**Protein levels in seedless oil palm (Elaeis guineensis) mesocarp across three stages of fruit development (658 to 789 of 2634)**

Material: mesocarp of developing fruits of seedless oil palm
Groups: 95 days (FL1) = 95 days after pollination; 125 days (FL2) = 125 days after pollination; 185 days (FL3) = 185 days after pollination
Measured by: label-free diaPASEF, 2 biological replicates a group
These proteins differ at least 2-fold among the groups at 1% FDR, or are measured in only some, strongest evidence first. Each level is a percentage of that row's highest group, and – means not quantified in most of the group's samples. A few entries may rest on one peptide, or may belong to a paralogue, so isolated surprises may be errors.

Gene or accession,Protein name,95 days (FL1),125 days (FL2),185 days (FL3)
ncbi_105045562,"XP_010922197.1 protein RETICULATA-RELATED 4, chloroplastic",38,22,100
ncbi_105038639,XP_010912809.1 ribonuclease 1,100,15,18
ncbi_105046949,"XP_010924005.1 multiple organellar RNA editing factor 9, chloroplastic",100,31,22
ncbi_105049664,"XP_029121821.1 oleoyl-acyl carrier protein thioesterase 1, chloroplastic isoform X1",26,52,100
ncbi_105045793,"XP_010922498.1 L-ascorbate peroxidase, cytosolic",100,39,26
ncbi_105046359,XP_010923229.1 transcription initiation factor TFIID subunit 12b isoform X1,100,24,–
ncbi_105049742,"XP_010927790.2 G-type lectin S-receptor-like serine/threonine-protein kinase At2g19130, partial",100,50,22
ncbi_105040470,XP_010915312.1 probable protein phosphatase 2C 12,25,38,100
ncbi_105043002,XP_029120140.1 alpha carbonic anhydrase 7-like,23,20,100
ncbi_105047840,XP_010925244.1 TATA-binding protein-associated factor 2N isoform X1,–,100,22
ncbi_105035979,XP_010910002.1 alpha-galactosidase 1,100,87,28
ncbi_105057088,XP_029123950.1 phosphoinositide phospholipase C 2,100,56,25
ncbi_105035528,XP_019702918.2 G-type lectin S-receptor-like serine/threonine-protein kinase LECRK2,100,84,25
ncbi_105059490,XP_029116167.1 transmembrane protein 120 homolog isoform X1,27,43,100
ncbi_105051395,"XP_010930131.1 protoporphyrinogen oxidase, mitochondrial isoform X1",26,36,100
ncbi_105033910,XP_010907188.1 5'-methylthioadenosine/S-adenosylhomocysteine nucleosidase 2 isoform X1,53,100,14
ncbi_105045120,"XP_010921581.1 50S ribosomal protein L35, chloroplastic isoform X1",100,17,21
ncbi_105043347,XP_010919160.1 histone H1,100,30,18
ncbi_105044252,"XP_010920378.1 aspartate aminotransferase, cytoplasmic",28,43,100
ncbi_105052874,"XP_010932153.1 calvin cycle protein CP12-3, chloroplastic",77,19,100
ncbi_105049020,"XP_010926856.1 aspartokinase 2, chloroplastic isoform X1",–,21,100
ncbi_105059158,XP_010940681.1 CLIP-associated protein,–,25,100
ncbi_105049265,XP_029121632.1 cycloartenol Synthase isoform X1,–,17,100
ncbi_105041939,XP_019704990.1 7-deoxyloganetin glucosyltransferase,24,–,100
ncbi_105060961,XP_010943162.1 aminopeptidase P1 isoform X1,27,100,80
ncbi_109505733,XP_029119723.1 superoxide dismutase,100,52,25
ncbi_105044515,"XP_010920750.1 calcium-transporting ATPase 4, endoplasmic reticulum-type",27,65,100
ncbi_105055201,"XP_010935254.1 1,4-alpha-glucan-branching enzyme, chloroplastic/amyloplastic",26,49,100
ncbi_105034442,XP_010907919.1 probable protein phosphatase 2C 33,24,–,100
ncbi_105033209,XP_010906206.1 protein DEK isoform X1,100,56,25
ncbi_105051050,"XP_010929624.1 probable inactive shikimate kinase like 1, chloroplastic",34,100,17
ncbi_105032748,XP_010905592.1 receptor-like protein kinase THESEUS 1,18,24,100
ncbi_105049730,"XP_010927772.1 light-regulated protein, chloroplastic",100,25,–
ncbi_105059450,"XP_010941046.1 transketolase, chloroplastic",27,39,100
ncbi_105037122,"XP_010911123.2 pyruvate kinase isozyme G, chloroplastic",24,29,100
ncbi_105041681,XP_010916976.1 uncharacterized oxidoreductase At4g09670,100,84,17
ncbi_105033021,XP_010905955.2 glutathione hydrolase 1,19,37,100
ncbi_105035901,"XP_010909913.1 cationic amino acid transporter 2, vacuolar",26,40,100
ncbi_105034027,"XP_010907351.1 RNA-binding protein CP33, chloroplastic",100,78,26
ncbi_105044023,XP_010920097.1 probable aquaporin PIP2-6,100,17,56
ncbi_105034423,"XP_010907880.1 alternative NAD(P)H-ubiquinone oxidoreductase C1, chloroplastic/mitochondrial isoform X1",18,32,100
ncbi_105052083,XP_010931088.3 putative HVA22-like protein g,–,24,100
ncbi_105051440,XP_010930195.1 nicotinamidase 1,100,46,24
ncbi_105050897,XP_010929418.1 molybdopterin synthase catalytic subunit,16,100,–
ncbi_105032597,XP_010905381.2 7-deoxyloganetic acid glucosyltransferase,20,76,100
ncbi_105041929,XP_019704943.1 serine/threonine-protein kinase SAPK2 isoform X1,100,83,23
ncbi_105043414,XP_010919249.1 RHOMBOID-like protein 2,–,22,100
ncbi_105037042,XP_029118124.1 AMP deaminase-like,19,36,100
ncbi_105041702,XP_010916998.1 aldose 1-epimerase,16,93,100
ncbi_105045668,XP_010922334.1 mitochondrial import inner membrane translocase subunit Tim9,100,52,27
ncbi_105031978,XP_029116697.1 alpha carbonic anhydrase 7,23,19,100
ncbi_105047157,"XP_010924265.1 50S ribosomal protein L12, chloroplastic-like",100,45,28
ncbi_105046096,XP_010922894.1 probable arabinosyltransferase ARAD1,46,28,100
ncbi_105039503,XP_010913975.1 protein-tyrosine-phosphatase IBR5,100,22,59
ncbi_105047773,XP_010925148.1 GTP-binding nuclear protein Ran-A1,20,55,100
ncbi_105047667,XP_010925003.1 phospholipase A1-II 5,100,56,20
ncbi_105056888,XP_010937548.1 probable mannose-1-phosphate guanylyltransferase 1,21,96,100
ncbi_105033338,"XP_010906401.1 psbP domain-containing protein 6, chloroplastic",100,92,15
ncbi_105035914,XP_010909929.1 tubulin beta-1 chain,20,100,96
ncbi_105047293,XP_010924464.1 ATP-dependent 6-phosphofructokinase 3,28,61,100
ncbi_105053983,XP_010933642.1 coatomer subunit alpha-1,26,39,100
ncbi_105053055,"XP_010932370.1 3-oxoacyl-[acyl-carrier-protein] synthase II, chloroplastic isoform X1",–,23,100
ncbi_105034441,"XP_029117463.1 riboflavin biosynthesis protein PYRR, chloroplastic isoform X1",25,30,100
ncbi_105056662,XP_010937250.1 alanine aminotransferase 2 isoform X1,29,57,100
ncbi_105042315,XP_010917773.1 cytochrome c oxidase assembly protein COX19,100,73,23
ncbi_105054453,XP_010934256.1 cyanate hydratase isoform X1,100,73,27
ncbi_105042003,XP_010917402.1 40S ribosomal protein SA,100,66,26
ncbi_105057921,XP_010938945.1 vacuolar-sorting receptor 3,65,100,24
ncbi_105040248,XP_029118939.1 aromatic aminotransferase ISS1 isoform X1,25,44,100
ncbi_105042510,"XP_010918065.1 3-isopropylmalate dehydratase large subunit, chloroplastic",16,51,100
ncbi_105051386,"XP_010930109.1 lipoxygenase 6, chloroplastic isoform X1",55,20,100
ncbi_105043551,XP_010919426.1 subtilisin-like protease SBT1.2,100,55,22
ncbi_105036164,XP_019703119.1 LOW QUALITY PROTEIN: BTB/POZ domain-containing protein At5g60050-like,100,27,–
ncbi_105058615,XP_010939896.1 adipocyte plasma membrane-associated protein,25,46,100
ncbi_105036843,XP_010910872.1 tropinone reductase homolog At5g06060,100,71,25
ncbi_105036261,XP_010910325.1 nascent polypeptide-associated complex subunit beta,100,85,29
ncbi_105055047,XP_010935046.1 ER lumen protein-retaining receptor erd-2.2,42,23,100
ncbi_105047369,"XP_010924585.1 protein CURVATURE THYLAKOID 1C, chloroplastic",100,79,21
ncbi_105048006,XP_010925488.1 protein NDL1 isoform X1,–,27,100
ncbi_105043204,"XP_010918964.1 beta-amylase 1, chloroplastic",–,23,100
ncbi_105047896,XP_010925322.1 nuclear pore complex protein NUP50B,100,46,24
ncbi_105059033,XP_010940468.1 AT-hook motif nuclear-localized protein 9,100,54,18
ncbi_105058030,"XP_010939098.1 protein TRIGALACTOSYLDIACYLGLYCEROL 5, chloroplastic",26,22,100
ncbi_105043668,XP_010919611.1 coatomer subunit alpha-1,27,48,100
ncbi_105044051,XP_010920132.2 alpha-mannosidase isoform X1,30,100,74
ncbi_109504895,XP_019701785.1 uncharacterized protein LOC109504895,44,100,21
ncbi_105060214,XP_010942124.1 uncharacterized protein LOC105060214,45,100,20
ncbi_105035870,XP_019703028.1 subtilisin-like protease SBT1.7,100,54,22
ncbi_105058893,XP_010940257.1 glutathione S-transferase F12,–,23,100
ncbi_105058883,XP_010940244.1 uncharacterized protein LOC105058883,30,85,100
ncbi_105058432,XP_010939670.1 protein EXORDIUM-like 1,100,50,23
ncbi_105040424,XP_010915238.1 PRA1 family protein F3,82,15,100
ncbi_105054768,XP_010934660.1 protein EXORDIUM-like 3,20,40,100
ncbi_105061558,XP_010943947.1 dormancy-associated protein 1,100,28,38
ncbi_105057603,XP_010938557.1 aspartyl protease AED3,100,33,28
ncbi_105055425,"XP_010935532.1 probable acyl-activating enzyme 5, peroxisomal isoform X1",27,64,100
ncbi_105033883,XP_010907155.1 60S acidic ribosomal protein P2B,100,67,29
ncbi_105050763,XP_010929208.1 cytochrome c oxidase subunit 6b-3 isoform X1,100,74,24
ncbi_105049672,"XP_010927707.1 ribulose-phosphate 3-epimerase, cytoplasmic isoform",100,92,27
ncbi_105049779,XP_029121851.1 uncharacterized protein LOC105049779 isoform X1,29,67,100
ncbi_105035607,XP_010909511.1 40S ribosomal protein S20-1,100,50,26
ncbi_105059657,XP_010941339.1 peroxidase 64,100,17,–
ncbi_105039245,XP_010913626.1 zinc finger protein CONSTANS-LIKE 4,24,27,100
ncbi_105042044,XP_010917452.1 transmembrane protein 87A isoform X1,–,24,100
ncbi_105060333,XP_010942298.1 chloroplastic import inner membrane translocase subunit HP30-2,27,70,100
ncbi_105053346,XP_010932747.1 YTH domain-containing protein ECT4,100,64,25
ncbi_105060336,"XP_010942302.1 acetyl-coenzyme A synthetase, chloroplastic/glyoxysomal",24,45,100
ncbi_105055632,XP_010935831.1 probable xyloglucan endotransglucosylase/hydrolase protein 32,100,24,–
ncbi_105047371,XP_010924587.1 uncharacterized protein LOC105047371 isoform X1,100,69,28
ncbi_105034303,XP_010907703.1 signal recognition particle 14 kDa protein,100,72,23
ncbi_105044625,XP_010920885.1 serine carboxypeptidase-like 27,100,78,29
ncbi_105060823,"XP_010942965.1 xylulose 5-phosphate/phosphate translocator, chloroplastic",19,–,100
ncbi_105059068,XP_010940531.3 LOW QUALITY PROTEIN: protein TIC 100,29,72,100
ncbi_105059341,XP_029124474.1 sorbitol dehydrogenase,27,100,34
ncbi_105040281,XP_010915042.1 nuclear pore complex protein NUP50A,100,46,27
ncbi_105061572,XP_010943970.1 uncharacterized protein LOC105061572,26,53,100
ncbi_105043289,XP_010919083.1 SUMO-conjugating enzyme SCE1,19,100,34
ncbi_105033644,XP_010906829.1 cinnamoyl-CoA reductase 1,76,100,25
ncbi_105040514,XP_010915371.1 profilin,–,24,100
ncbi_105060907,XP_010943073.1 bZIP transcription factor 46 isoform X1,63,24,100
ncbi_105061057,XP_010943291.1 fasciclin-like arabinogalactan protein 2,26,26,100
ncbi_105048011,XP_010925494.1 RGG repeats nuclear RNA binding protein A,100,60,25
ncbi_105054726,"XP_029123652.1 protochlorophyllide-dependent translocon component 52, chloroplastic isoform X1",25,40,100
ncbi_105038274,XP_010912324.1 cysteine and histidine-rich domain-containing protein RAR1 isoform X1,100,66,23
ncbi_105052977,XP_010932271.1 uncharacterized protein LOC105052977,97,22,100
ncbi_105047036,"XP_010924122.1 phosphoenolpyruvate/phosphate translocator 1, chloroplastic",–,16,100
ncbi_105050350,"XP_010928624.1 ATP synthase subunit epsilon, mitochondrial",25,69,100
ncbi_105057462,XP_010938380.1 uncharacterized protein LOC105057462,33,25,100
ncbi_105058576,XP_010939841.1 protein STRUBBELIG-RECEPTOR FAMILY 6 isoform X1,87,100,20
ncbi_105046460,XP_010923358.1 importin-5,29,57,100
ncbi_105038412,XP_010912522.1 transmembrane 9 superfamily member 1,100,23,21
ncbi_105042220,"XP_029119510.1 ATP sulfurylase 1, chloroplastic",19,34,100